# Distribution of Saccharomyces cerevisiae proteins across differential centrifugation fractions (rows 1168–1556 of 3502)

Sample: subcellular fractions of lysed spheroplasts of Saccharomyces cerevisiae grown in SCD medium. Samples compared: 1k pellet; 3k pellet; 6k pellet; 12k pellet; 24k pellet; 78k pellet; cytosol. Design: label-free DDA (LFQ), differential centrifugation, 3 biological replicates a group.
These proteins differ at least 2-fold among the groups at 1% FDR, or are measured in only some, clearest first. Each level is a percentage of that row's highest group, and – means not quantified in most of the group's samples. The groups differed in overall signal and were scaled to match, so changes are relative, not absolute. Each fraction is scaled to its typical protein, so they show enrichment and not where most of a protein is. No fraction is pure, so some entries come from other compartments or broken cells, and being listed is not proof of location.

gene,name,1k pellet,3k pellet,6k pellet,12k pellet,24k pellet,78k pellet,cytosol
APD1,Actin patches distal protein 1,9,27,100,79,53,64,39
SUI3,Eukaryotic translation initiation factor 2 subunit beta,23,23,21,27,42,100,75
RAD50,DNA repair protein RAD50,15,17,30,66,100,62,10
YDR476C,Uncharacterized protein YDR476C,65,73,100,43,13,–,–
FTR1,Plasma membrane iron permease,59,62,78,100,71,10,–
TYW3,tRNA wybutosine-synthesizing protein 3,7,7,4,6,7,–,100
MIT1,Transcriptional regulator MIT1,100,89,89,94,96,66,10
ELP4,Elongator complex protein 4,16,12,20,28,59,100,27
ENT4,Epsin-4,74,88,89,100,59,11,–
NCE103,Carbonic anhydrase,26,35,24,24,29,9,100
WRS1,"Tryptophan--tRNA ligase, cytoplasmic",30,33,23,27,24,19,100
EUG1,Protein disulfide-isomerase EUG1,80,85,100,41,9,–,–
DOP1,Protein DOP1,20,36,90,100,74,10,–
NIF3,NGG1-interacting factor 3,80,96,39,22,20,10,100
TIF34,Eukaryotic translation initiation factor 3 subunit I,28,23,17,23,39,100,45
SET5,Histone-lysine N-methyltransferase SET5,6,9,10,12,30,100,53
PRM15,Phosphoribomutase,14,8,12,18,19,10,100
IFA38,Very-long-chain 3-oxoacyl-CoA reductase,73,84,100,48,14,–,–
NOP53,Ribosome biogenesis protein NOP53,25,13,12,17,33,100,29
PIK1,Phosphatidylinositol 4-kinase PIK1,5,10,18,40,52,100,96
JEM1,DnaJ-like chaperone JEM1,75,73,100,53,5,–,–
CDC48,Cell division control protein 48,92,94,100,68,49,22,92
RTT103,Regulator of Ty1 transposition protein 103,38,21,12,18,36,100,29
UTP7,U3 small nucleolar RNA-associated protein 7,44,34,44,63,91,100,21
TLG2,t-SNARE affecting a late Golgi compartment protein 2,13,11,27,83,100,23,–
SPC72,Gamma tubulin complex adapter SPC72,9,12,100,13,4,–,–
IMP3,U3 small nucleolar ribonucleoprotein protein IMP3,44,32,39,57,86,100,20
SGN1,RNA-binding protein SGN1,81,98,100,85,75,43,9
UTP22,U3 small nucleolar RNA-associated protein 22,44,37,55,72,98,100,21
CAB3,Coenzyme A biosynthesis protein 3,100,66,48,37,9,10,61
HXT2,High-affinity glucose transporter HXT2,72,74,100,87,33,5,–
CHO1,CDP-diacylglycerol--serine O-phosphatidyltransferase,59,68,100,44,15,–,–
YGR111W,Uncharacterized protein YGR111W,8,11,7,10,5,–,100
HCH1,Hsp90 co-chaperone HCH1,22,29,20,25,25,8,100
LAP2,Leucine aminopeptidase 2,52,70,28,20,17,–,100
UTR1,NAD(+) kinase,7,–,25,44,64,100,28
RPS0B,Small ribosomal subunit protein uS2B,26,21,16,21,39,100,36
FTH1,Iron transporter FTH1,35,62,100,70,45,8,–
SUM1,Suppressor of mar1-1 protein,100,86,64,45,40,10,6
HTA2/HTA1,Histone H2A.2,100,92,78,60,84,71,11
BOS1,Protein transport protein BOS1,100,94,97,83,87,53,10
RAX1,Bud site selection protein RAX1,100,91,83,67,24,10,–
CRM2,Homeostatic regulator of DAG,16,7,46,86,100,80,64
APL5,AP-3 complex subunit delta,18,13,23,30,40,100,70
SWC4,SWR1-complex protein 4,71,60,64,72,93,100,6
LEC1,PX domain-containing protein LEC1,10,21,67,63,58,5,100
LCB5,Sphingoid long chain base kinase 5,76,79,100,38,6,5,–
YPT6,GTP-binding protein YPT6,81,82,100,91,64,17,–
POL12,DNA polymerase alpha subunit B,41,50,92,100,97,74,19
POL1,DNA polymerase alpha catalytic subunit A,34,45,100,99,97,63,15
KAP122,Importin beta-like protein KAP122,16,21,22,18,12,–,100
BNA7,Kynurenine formamidase,8,9,9,9,6,–,100
NMD2,Nonsense-mediated mRNA decay protein 2,20,8,12,20,37,100,26
LGE1,Transcriptional regulatory protein LGE1,22,5,8,8,20,100,23
ERG26,"Sterol-4-alpha-carboxylate 3-dehydrogenase ERG26, decarboxylating",74,85,100,50,16,–,–
CTK3,CTD kinase subunit gamma,27,19,10,15,31,100,24
CRH1,Congo red hypersensitive protein 1,81,78,78,100,64,9,22
SBH2,Protein transport protein SBH2,84,100,95,58,13,–,–
YGL140C,Uncharacterized membrane protein YGL140C,78,90,100,49,5,–,–
GIM3,Prefoldin subunit 4,26,27,17,23,20,10,100
LCB4,Sphingoid long chain base kinase 4,90,88,100,92,54,8,–
BZZ1,Protein BZZ1,15,19,55,100,94,25,4
RPL30,Large ribosomal subunit protein eL30,26,23,19,26,44,100,33
YGR054W,Eukaryotic translation initiation factor 2A,27,23,19,23,38,100,32
SGT2,Small glutamine-rich tetratricopeptide repeat-containing protein 2,48,37,29,32,32,18,100
PAL1,Protein PAL1,100,86,91,75,30,19,6
GPI16,GPI transamidase component GPI16,69,81,100,42,12,–,–
MSB1,Morphogenesis-related protein MSB1,57,44,69,100,84,69,5
CDC25,Cell division control protein 25,15,6,17,74,100,97,9
DAD3,DASH complex subunit DAD3,32,15,11,14,26,100,55
SMF2,Manganese transporter SMF2,11,12,22,69,100,26,–
POP1,Ribonucleases P/MRP protein subunit POP1,15,5,8,15,40,100,49
CPR2,Peptidyl-prolyl cis-trans isomerase B,74,71,89,100,81,12,–
CAB2,Phosphopantothenate--cysteine ligase CAB2,17,25,20,25,21,4,100
YPK9,Vacuolar cation-transporting ATPase YPK9,37,51,100,44,16,–,–
GLO1,Glyoxalase I,35,37,31,33,34,11,100
SLY1,Protein SLY1,100,85,86,67,50,18,21
MON2,Protein MON2,17,33,89,100,75,10,–
SFH5,Phosphatidylinositol transfer protein SFH5,69,97,100,52,41,28,17
NOG2,Nucleolar GTP-binding protein 2,32,24,22,23,39,100,32
HTB2,Histone H2B.2,96,100,78,75,74,68,12
YOL057W,Probable dipeptidyl peptidase 3,16,21,18,15,11,–,100
YUH1,Ubiquitin carboxyl-terminal hydrolase YUH1,10,16,12,12,10,–,100
LAS1,Protein LAS1,–,–,12,39,70,100,9
PFD1,Prefoldin subunit 1,24,27,20,28,23,9,100
RPO41,"DNA-directed RNA polymerase, mitochondrial",72,100,27,4,5,23,–
LSG1,Large subunit GTPase 1,25,20,17,22,38,100,43
HIS6,1-(5-phosphoribosyl)-5-[(5-phosphoribosylamino)methylideneamino] imidazole-4-carboxamide isomerase,16,16,19,18,15,8,100
HMO1,High mobility group protein 1,47,49,78,100,93,63,12
MSP1,Outer mitochondrial transmembrane helix translocase,100,83,29,19,10,–,–
WHI2,Growth regulation protein,100,90,67,60,34,41,16
NYV1,Vacuolar v-SNARE NYV1,42,59,100,39,11,–,–
"DUR1,2",Urea amidolyase,7,9,8,8,4,–,100
XDJ1,DnaJ protein homolog XDJ1,86,100,29,4,–,–,–
YNK1,Nucleoside diphosphate kinase,28,29,21,22,20,9,100
RMT2,Protein arginine N-methyltransferase 2,25,28,24,26,29,9,100
TED1,Protein TED1,68,81,100,41,9,–,–
EMC4,ER membrane protein complex subunit 4,77,90,100,47,16,–,–
LCB2,Serine palmitoyltransferase 2,82,92,100,49,18,–,–
SKI3,Superkiller protein 3,22,21,20,30,49,100,28
DUS1,tRNA-dihydrouridine(16/17) synthase [NAD(P)(+)],69,64,22,5,9,–,100
NOP58,Nucleolar protein 58,54,41,59,81,100,90,21
SEC62,Translocation protein SEC62,81,100,96,50,14,–,–
YTM1,Ribosome biogenesis protein YTM1,40,34,43,50,66,100,20
RMD1,Sporulation protein RMD1,47,59,100,46,9,–,–
MET5,Sulfite reductase [NADPH] subunit beta,4,7,1,3,2,–,100
IPT1,Inositolphosphotransferase 1,19,12,28,88,100,29,–
LYP1,Lysine-specific permease,55,51,75,100,83,18,–
KEL3,Kelch repeat-containing protein 3,23,20,17,23,40,100,50
TDH2,Glyceraldehyde-3-phosphate dehydrogenase 2,25,25,23,23,25,11,100
GSH2,Glutathione synthetase GSH2,21,27,20,21,18,–,100
GAR1,H/ACA ribonucleoprotein complex subunit GAR1,38,26,53,76,100,81,16
UBC4,Ubiquitin-conjugating enzyme E2 4,28,24,27,30,29,7,100
ERG10,Acetyl-CoA acetyltransferase,24,25,18,20,22,14,100
LIP1,Ceramide synthase subunit LIP1,33,38,100,36,4,–,–
YPQ1,Vacuolar lysine transporter YPQ1,40,55,100,44,9,–,–
CDC11,Cell division control protein 11,75,76,100,65,29,24,18
VAC14,Vacuole morphology and inheritance protein 14,60,68,100,50,34,45,15
SWP1,Dolichyl-diphosphooligosaccharide--protein glycosyltransferase subunit SWP1,77,85,100,57,16,–,–
PAT1,Deadenylation-dependent mRNA-decapping factor PAT1,100,94,87,69,39,22,12
LYS1,"Saccharopine dehydrogenase [NAD(+), L-lysine-forming]",100,79,55,70,59,63,16
SRP1,Importin subunit alpha,90,84,100,37,31,22,55
NOP7,Pescadillo homolog,35,25,31,36,56,100,21
TRM9,tRNA (carboxymethyluridine(34)-5-O)-methyltransferase,12,12,11,11,7,–,100
SHR3,Secretory component protein SHR3,87,96,100,48,12,–,–
RPN1,26S proteasome regulatory subunit RPN1,56,46,36,26,26,20,100
SEH1,Nucleoporin SEH1,47,58,100,39,27,24,19
AFG2,ATPase family gene 2 protein,20,19,17,21,37,100,48
NOP10,H/ACA ribonucleoprotein complex subunit NOP10,43,38,52,74,100,89,17
ALG14,UDP-N-acetylglucosamine transferase subunit ALG14,77,77,100,45,12,–,–
ARX1,Probable metalloprotease ARX1,27,23,22,19,34,100,34
CHD1,Chromo domain-containing protein 1,46,57,74,88,100,66,7
CGI121,EKC/KEOPS complex subunit CGI121,30,34,21,22,23,13,100
ILM1,Protein ILM1,48,77,100,37,7,–,–
TKL2,Transketolase 2,24,27,20,19,24,10,100
GIM4,Prefoldin subunit 2,26,26,22,22,18,6,100
HYP2,Eukaryotic translation initiation factor 5A-1,22,20,24,31,46,100,46
GDH1,NADP-specific glutamate dehydrogenase 1,23,24,19,21,22,19,100
YML079W,Uncharacterized protein YML079W,9,12,9,10,11,–,100
DAM1,DASH complex subunit DAM1,25,7,5,8,20,100,17
PRO1,Glutamate 5-kinase,27,27,20,20,21,15,100
RPL37A,Large ribosomal subunit protein eL37A,22,17,17,23,38,100,34
PIB2,Glutamine sensor PIB2,50,63,100,42,6,–,–
SBP1,Single-stranded nucleic acid-binding protein,100,98,94,77,64,39,13
AIM29,Altered inheritance rate of mitochondria protein 29,24,32,21,23,19,12,100
IPI1,Pre-rRNA-processing protein IPI1,22,14,16,18,36,100,22
IPI3,Pre-rRNA-processing protein IPI3,32,24,22,24,43,100,28
RPL11A,Large ribosomal subunit protein uL5A,28,23,21,26,44,100,35
PKR1,V-type ATPase assembly factor PKR1,61,96,100,47,11,–,–
YMR160W,Uncharacterized protein YMR160W,16,40,100,31,5,–,–
YVH1,Tyrosine-protein phosphatase YVH1,25,23,19,22,35,100,53
GET2,Golgi to ER traffic protein 2,80,85,100,48,16,–,–
EXG1,"Glucan 1,3-beta-glucosidase I/II",51,38,57,100,100,12,–
ABF1,ARS-binding factor 1,100,88,74,64,76,61,8
MMS1,E3 ubiquitin-protein ligase linker protein MMS1,13,21,52,61,72,100,34
RRP6,Exosome complex exonuclease RRP6,27,22,20,24,43,100,32
TDH3,Glyceraldehyde-3-phosphate dehydrogenase 3,34,37,29,29,27,18,100
CCW14,Covalently-linked cell wall protein 14,69,57,91,100,71,18,18
ROK1,ATP-dependent RNA helicase ROK1,31,21,20,30,50,100,22
VPS62,Vacuolar protein sorting-associated protein 62,25,41,100,33,10,–,–
YEF3,Elongation factor 3A,26,27,27,34,52,100,62
KHA1,K(+)/H(+) antiporter 1,46,55,100,50,8,–,–
GOR1,Glyoxylate reductase 1,8,5,–,5,5,–,100
CTR86,Ataxin-10 homolog,3,6,4,10,3,–,100
DBP9,ATP-dependent RNA helicase DBP9,33,23,27,36,59,100,24
STE23,A-factor-processing enzyme,97,100,60,42,33,10,91
GPI13,GPI ethanolamine phosphate transferase 3,69,85,100,44,4,–,–
SPT7,SAGA complex subunit SPT7,61,30,54,65,100,75,8
CDC31,Cell division control protein 31,37,38,100,29,13,10,20
SKI8,Antiviral protein SKI8,17,17,19,31,54,100,36
VBA1,Vacuolar basic amino acid transporter 1,24,38,100,36,10,–,–
SHS1,Seventh homolog of septin 1,76,77,100,75,32,26,19
MCM6,DNA replication licensing factor MCM6,100,87,72,57,56,14,90
RAD23,UV excision repair protein RAD23,34,34,28,27,27,19,100
TY2A-C,Transposon Ty2-C Gag polyprotein,36,30,33,83,100,56,15
VPS9,Vacuolar protein sorting-associated protein 9,6,8,13,55,73,16,100
SIT4,Serine/threonine-protein phosphatase PP1-1,27,27,18,24,19,8,100
RCM1,25S rRNA (cytosine(2278)-C(5))-methyltransferase,66,61,78,73,79,100,18
SRP102,Signal recognition particle receptor subunit beta,73,81,100,43,13,–,–
YDL124W,NADPH-dependent alpha-keto amide reductase,23,27,20,21,21,9,100
HCR1,Eukaryotic translation initiation factor 3 subunit J,34,24,21,26,43,100,84
AVL9,Late secretory pathway protein AVL9,21,17,20,23,9,5,100
HFD1,Fatty aldehyde dehydrogenase HFD1,89,100,95,41,13,–,–
UBA1,Ubiquitin-activating enzyme E1 1,24,28,21,23,24,24,100
EGD1,Nascent polypeptide-associated complex subunit beta-1,18,14,14,22,41,100,31
YGL082W,Uncharacterized protein YGL082W,100,82,75,60,30,10,21
YPR172W,Pyridoxamine 5'-phosphate oxidase homolog,19,25,17,18,18,8,100
SFB3,SED5-binding protein 3,26,29,30,66,100,75,20
SWA2,Auxilin-like clathrin uncoating factor SWA2,7,10,8,17,28,100,62
GPM3,Phosphoglycerate mutase 3,16,8,8,8,11,5,100
NEW1,[NU+] prion formation protein 1,27,28,25,34,51,100,56
MOD5,tRNA dimethylallyltransferase,27,29,9,10,6,100,34
YBL055C,Deoxyribonuclease Tat-D,18,25,7,7,15,12,100
VAM7,Vacuolar morphogenesis protein 7,26,34,100,40,11,11,5
UBP12,Ubiquitin carboxyl-terminal hydrolase 12,10,–,6,7,7,–,100
HYR1,Glutathione peroxidase-like peroxiredoxin HYR1,69,77,100,73,46,15,47
NIP1,Eukaryotic translation initiation factor 3 subunit C,42,31,23,28,46,100,70
FAA4,Long-chain-fatty-acid--CoA ligase 4,100,94,75,73,59,30,23
MVP1,Sorting nexin MVP1,28,40,100,90,88,59,11
DPB2,DNA polymerase epsilon subunit B,15,27,70,94,100,72,8
NAT3,N-terminal acetyltransferase B complex catalytic subunit NAT3,45,57,100,55,51,76,17
SPC2,Signal peptidase complex subunit 2,77,80,100,44,11,–,–
TRX2,Thioredoxin-2,25,30,24,26,29,14,100
CIC1,Proteasome-interacting protein CIC1,42,32,41,49,69,100,24
KRE5,Killer toxin-resistance protein 5,74,86,100,40,5,7,–
SDT1,Suppressor of disruption of TFIIS,–,8,6,7,9,–,100
RPL5,Large ribosomal subunit protein uL18,25,19,20,28,43,100,30
ICE2,Protein ICE2,64,68,100,37,10,–,–
GPA2,Guanine nucleotide-binding protein alpha-2 subunit,100,97,78,62,9,–,–
CDS1,Phosphatidate cytidylyltransferase,20,25,25,13,5,100,11
YHL017W,Uncharacterized membrane protein YHL071W,15,11,25,77,100,32,–
SRP21,Signal recognition particle subunit SRP21,42,42,40,32,29,16,100
YPT52,GTP-binding protein YPT52,84,87,100,93,68,26,26
PRE9,Proteasome subunit alpha type-3,54,44,34,27,27,23,100
ARO9,Aromatic amino acid aminotransferase 2,7,6,4,4,5,–,100
ASC1,Small ribosomal subunit protein RACK1,27,19,16,25,45,100,38
YPL225W,Protein PBDC1 homolog,22,25,23,34,55,100,73
FAS2,Fatty acid synthase subunit alpha,38,32,22,25,31,58,100
RPN9,26S proteasome regulatory subunit RPN9,61,50,38,24,25,22,100
VPS27,Vacuolar protein sorting-associated protein 27,5,19,100,63,31,6,35
ADP1,Probable ATP-dependent permease,42,52,100,52,19,–,–
RQC2,Ribosome quality control complex subunit 2,24,26,23,26,37,100,42
RFC1,Replication factor C subunit 1,38,30,30,32,49,100,19
IVY1,Protein IVY1,18,28,100,49,13,14,3
TRS31,Trafficking protein particle complex subunit 31,29,27,37,79,100,71,15
YGL242C,Ankyrin repeat-containing protein YGL242C,26,30,28,32,26,12,100
EOS1,N-glycosylation protein EOS1,68,74,100,50,14,–,–
DGK1,CTP-dependent diacylglycerol kinase 1,63,77,100,44,13,–,–
RPS23B/RPS23A,Small ribosomal subunit protein uS12B,24,17,18,24,46,100,41
PHO87,Inorganic phosphate transporter PHO87,66,76,100,100,62,8,–
HSP31,Glutathione-independent glyoxalase HSP31,4,6,6,3,4,–,100
LNP1,Endoplasmic reticulum junction formation protein lunapark,77,96,100,48,9,–,10
ECM16,Probable ATP-dependent RNA helicase DHR1,30,22,26,38,57,100,27
GPI17,GPI transamidase component GPI17,70,76,100,46,9,–,–
APT2,Adenine phosphoribosyltransferase 2,27,25,20,26,22,7,100
VPS3,Vacuolar protein sorting-associated protein 3,7,18,77,92,100,59,–
CTS1,Endochitinase,74,57,80,100,86,20,18
GEA2,ARF guanine-nucleotide exchange factor 2,12,13,78,86,100,91,83
GYP6,GTPase-activating protein GYP6,–,8,15,32,57,100,21
YDL144C,Uncharacterized protein YDL144C,9,21,15,13,37,100,70
ARH1,"Probable NADPH:adrenodoxin oxidoreductase, mitochondrial",89,100,28,11,–,–,–
ADE13,Adenylosuccinate lyase,23,25,19,21,21,21,100
NAM9,Small ribosomal subunit protein uS4m,73,100,18,6,13,81,10
PUF6,Pumilio homology domain family member 6,42,35,48,51,70,100,23
NOP9,Nucleolar protein 9,34,27,30,43,62,100,25
RPA34,DNA-directed RNA polymerase I subunit RPA34,25,21,49,71,81,100,25
RNT1,Ribonuclease 3,13,36,100,93,84,72,11
BET3,Trafficking protein particle complex subunit BET3,23,19,26,64,100,89,15
YDR248C,Probable gluconokinase,9,8,16,15,23,32,100
LAG1,Ceramide synthase LAG1,53,64,100,38,8,–,–
IMH1,Golgin IMH1,21,25,49,78,100,94,18
REX2,"Oligoribonuclease, mitochondrial",76,87,20,4,5,–,100
TMA7,Translation machinery-associated protein 7,23,22,21,27,41,100,30
YFR045W,Uncharacterized mitochondrial carrier YFR045W,76,100,22,9,–,–,–
ISW1,ISWI chromatin-remodeling complex ATPase ISW1,81,100,87,81,96,80,17
MET12,Methylenetetrahydrofolate reductase 1,13,16,14,13,6,–,100
GLE1,mRNA export factor GLE1,63,94,100,20,9,11,–
ALG12,"Dol-P-Man:Man(7)GlcNAc(2)-PP-Dol alpha-1,6-mannosyltransferase",78,88,100,44,11,–,–
RKM1,Ribosomal lysine N-methyltransferase 1,–,3,2,2,8,–,100
AMD1,AMP deaminase,25,25,45,63,83,100,52
RPN7,26S proteasome regulatory subunit RPN7,57,49,40,27,25,24,100
VCX1,Vacuolar calcium ion transporter,39,55,100,42,12,–,–
TAF12,SAGA complex/transcription factor TFIID complex subunit TAF12,95,83,82,88,100,78,10
YFR006W,Uncharacterized peptidase YFR006W,54,71,91,55,36,7,100
DOS2,Protein DOS2,17,9,29,57,68,100,90
YGK1,5'-deoxynucleotidase YGK1,7,6,3,6,6,–,100
RPL31B,Large ribosomal subunit protein eL31B,17,15,13,19,35,100,26
RKR1,E3 ubiquitin-protein ligase listerin,32,29,13,21,33,100,39
UFD4,Ubiquitin fusion degradation protein 4,12,11,14,14,16,17,100
TIF11,Eukaryotic translation initiation factor 1A,31,29,20,29,41,100,82
MSF1,"Phenylalanine--tRNA ligase, mitochondrial",81,100,29,7,–,–,–
HUA2,Protein HUA2,7,10,27,63,100,63,–
CDC34,Ubiquitin-conjugating enzyme E2-34 kDa,11,11,10,13,14,–,100
YNL115C,Uncharacterized vacuolar membrane protein YNL115C,40,60,100,41,11,–,–
SEC12,Guanine nucleotide-exchange factor SEC12,72,80,100,47,15,–,–
VTC5,Vacuole transporter chaperone complex subunit 5,36,46,100,40,8,–,–
NOG1,Nucleolar GTP-binding protein 1,31,26,28,25,37,100,29
CFT1,Protein CFT1,47,45,65,68,72,100,11
AVT4,Vacuolar amino acid transporter 4,41,50,100,27,6,–,–
CUE1,Coupling of ubiquitin conjugation to ER degradation protein 1,79,88,100,46,15,–,–
SFH1,Chromatin structure-remodeling complex subunit SFH1,100,86,92,67,76,45,13
ERG29,Ergosterol biosynthesis protein 29,73,92,100,42,12,–,30
NHP2,H/ACA ribonucleoprotein complex subunit NHP2,40,37,54,74,100,87,18
MSH6,DNA mismatch repair protein MSH6,47,91,100,73,81,74,13
NOP12,Nucleolar protein 12,42,33,48,67,91,100,26
AIM18,"Altered inheritance of mitochondria protein 18, mitochondrial",65,100,29,8,–,–,–
EMC5,ER membrane protein complex subunit 5,71,76,100,47,14,–,–
VTC3,Vacuolar transporter chaperone 3 complex subunit 3,40,52,100,39,9,–,–
YHR045W,Putative uncharacterized protein YHR045W,75,93,100,47,8,–,–
AXL1,Putative protease AXL1,100,100,91,69,47,11,–
STE6,Alpha-factor-transporting ATPase,47,44,59,97,100,18,–
PDR17,Phosphatidylinositol transfer protein PDR17,37,26,84,100,81,60,8
HCA4,ATP-dependent RNA helicase HCA4,39,30,41,57,82,100,24
GPT2,Glycerol-3-phosphate O-acyltransferase 2,78,85,100,43,11,–,–
VTC1,Vacuolar transporter chaperone complex subunit 1,39,65,100,46,12,–,–
RPN10,26S proteasome regulatory subunit RPN10,55,44,34,23,20,16,100
YBR126W-A,Uncharacterized protein YBR126W-A,69,82,100,47,11,–,–
RPN8,26S proteasome regulatory subunit RPN8,66,51,39,26,24,20,100
CDC1,Cell division control protein 1,32,25,40,88,100,42,–
URK1,Uridine kinase,15,11,12,14,28,19,100
FAB1,1-phosphatidylinositol 3-phosphate 5-kinase FAB1,13,21,100,17,7,–,–
SNQ2,Protein SNQ2,76,84,100,83,15,–,–
COG1,Conserved oligomeric Golgi complex subunit 1,15,12,26,69,100,51,18
BUR2,Protein BUR2,73,50,51,59,63,100,14
GCN1,eIF-2-alpha kinase activator GCN1,34,27,29,49,80,100,66
URA2,Multifunctional protein URA2,40,34,25,30,34,42,100
CIS3,Cell wall mannoprotein CIS3,44,37,55,100,98,19,17
SLX9,Ribosome biogenesis protein SLX9,46,28,12,29,43,100,81
RPL22A,Large ribosomal subunit protein eL22A,22,16,18,27,44,100,33
RPS22B/RPS22A,Small ribosomal subunit protein uS8B,25,18,17,25,46,100,45
PDR1,Transcription factor PDR1,41,65,100,71,67,70,9
RRP8,25S rRNA (adenine(645)-N(1))-methyltransferase,57,40,50,58,75,100,22
YPP1,Cargo-transport protein YPP1,100,90,80,58,7,–,–
ALG1,Chitobiosyldiphosphodolichol beta-mannosyltransferase,76,86,100,49,9,–,–
UBX7,UBX domain-containing protein 7,53,68,100,63,33,12,14
RPL22B,Large ribosomal subunit protein eL22B,21,15,17,27,46,100,35
RSC9,Chromatin structure-remodeling complex subunit RSC9,95,100,84,70,85,69,15
PNP1,Purine nucleoside phosphorylase,11,13,11,11,13,–,100
RPS12,Small ribosomal subunit protein eS12,32,24,21,29,47,100,44
RBK1,Ribokinase,10,16,10,12,6,–,100
DEF1,RNA polymerase II degradation factor 1,31,28,23,35,49,100,64
NGL2,RNA exonuclease NGL2,13,15,12,23,44,100,95
PLP1,Phosducin-like protein 1,14,17,17,17,11,17,100
RIA1,Ribosome assembly protein 1,29,21,16,20,30,58,100
GIR2,Protein GIR2,28,21,27,40,74,100,75
MTO1,Mitochondrial translation optimization protein 1,100,75,17,5,10,–,7
RCN2,Regulator of calcineurin 2,14,13,11,14,11,–,100
ADI1,Acireductone dioxygenase,9,12,9,8,5,–,100
PRP6,Pre-mRNA-splicing factor 6,7,12,18,35,84,100,23
YMR178W,Uncharacterized protein YMR178W,15,18,15,18,12,–,100
WHI4,Protein WHI4,100,68,58,53,41,16,51
ECT1,Ethanolamine-phosphate cytidylyltransferase,9,13,10,9,9,–,100
TIF1,ATP-dependent RNA helicase eIF4A,33,32,35,37,34,21,100
GLC8,Protein GLC8,22,25,21,22,17,8,100
BUD21,U3 small nucleolar RNA-associated protein 16,36,22,41,62,100,94,21
RSP5,E3 ubiquitin-protein ligase RSP5,70,76,91,100,78,61,25
PAP2,Poly(A) RNA polymerase protein 2,44,22,17,27,41,100,38
NTE1,Lysophospholipase NTE1,97,100,82,58,13,21,7
TCM62,Mitochondrial chaperone TCM62,76,100,10,–,–,–,–
RRP9,Ribosomal RNA-processing protein 9,47,35,50,71,100,96,24
FAS1,Fatty acid synthase subunit beta,42,33,23,27,33,57,100
INP53,Polyphosphatidylinositol phosphatase INP53,33,29,36,70,100,100,25
KTR6,Mannosyltransferase KTR6,42,41,62,100,91,28,3
RPN11,Ubiquitin carboxyl-terminal hydrolase RPN11,58,48,39,26,24,24,100
SKN7,Transcription factor SKN7,36,59,82,100,92,73,12
GRE2,NADPH-dependent methylglyoxal reductase GRE2,6,9,12,13,15,–,100
PUP2,Proteasome subunit alpha type-5,51,43,34,25,24,23,100
SIP3,Membrane-anchored lipid-binding protein SIP3,93,100,73,47,6,–,–
PET112,"Glutamyl-tRNA(Gln) amidotransferase subunit B, mitochondrial",67,100,25,9,13,9,8
YLR363W-A,Uncharacterized protein YLR363W-A,19,13,13,21,33,100,28
RPL8A,Large ribosomal subunit protein eL8A,18,14,15,20,41,100,32
VMA8,V-type proton ATPase subunit D,56,55,80,56,34,11,100
VTA1,Vacuolar protein sorting-associated protein VTA1,16,7,11,10,8,–,100
BPL1,Biotin--protein ligase,20,26,20,21,22,8,100
LOC1,60S ribosomal subunit assembly/export protein LOC1,36,28,31,31,41,100,22
RDH54,DNA repair and recombination protein RDH54,48,38,46,48,59,100,20
RIB4,"6,7-dimethyl-8-ribityllumazine synthase",29,20,22,25,26,11,100
RPN6,26S proteasome regulatory subunit RPN6,62,48,41,26,26,26,100
VPH2,Vacuolar ATPase assembly integral membrane protein VPH2,70,85,100,42,12,–,–
POL3,DNA polymerase delta catalytic subunit,16,21,48,57,82,100,28
SDO1,Ribosome maturation protein SDO1,26,20,20,25,38,100,39
DBP3,ATP-dependent RNA helicase DBP3,36,28,27,36,52,100,34
SMT3,Ubiquitin-like protein SMT3,33,32,28,32,24,10,100
SUI2,Eukaryotic translation initiation factor 2 subunit alpha,27,26,25,32,47,100,87
RPT5,26S proteasome regulatory subunit 6A,62,54,40,28,26,23,100
GRX3,Monothiol glutaredoxin-3,34,37,39,29,24,8,100
HFI1,SAGA complex subunit HFI1,68,48,56,67,98,100,10
TRS65,Trafficking protein particle complex II-specific subunit 65,11,15,41,72,100,76,–
APM1,AP-1 complex subunit mu-1-I,14,19,43,44,56,100,44
EMA19,Efficient mitochondria targeting-associated protein 19,69,73,100,51,11,–,26
HAS1,ATP-dependent RNA helicase HAS1,51,43,52,62,82,100,23
TRI1,Protein TRI1,10,15,23,33,59,100,30
DIS3,Exosome complex exonuclease DIS3,33,26,23,29,46,100,46
TRM10,tRNA (guanine(9)-N1)-methyltransferase,11,16,9,12,11,–,100
ELO2,Fatty acid elongase 2,61,66,100,43,14,–,–
UNG1,Uracil-DNA glycosylase,27,12,19,14,30,100,6
YFR016C,Uncharacterized protein YFR016C,14,4,4,4,6,14,100
YEL043W,Uncharacterized protein YEL043W,98,100,93,48,9,–,–
VMA10,V-type proton ATPase subunit G,56,61,88,59,39,24,100
MDS3,Negative regulator of sporulation MDS3,12,14,39,93,100,98,17
SKI2,Antiviral helicase SKI2,22,20,21,29,49,100,28
RLP7,Ribosome biogenesis protein RLP7,35,26,28,34,59,100,22
ISC1,Inositol phosphosphingolipids phospholipase C,81,79,100,51,20,–,–
FMP27,"Protein FMP27, mitochondrial",89,100,74,57,4,–,–
ALE1,Lysophospholipid acyltransferase,69,81,100,51,18,–,–
GAT1,Transcriptional regulatory protein GAT1,76,65,73,76,89,100,15
STE20,Serine/threonine-protein kinase STE20,15,13,23,33,40,100,44
NOP2,25S rRNA (cytosine(2870)-C(5))-methyltransferase,29,27,37,40,55,100,30
PEX11,Peroxisomal membrane protein PMP27,90,92,69,100,95,6,–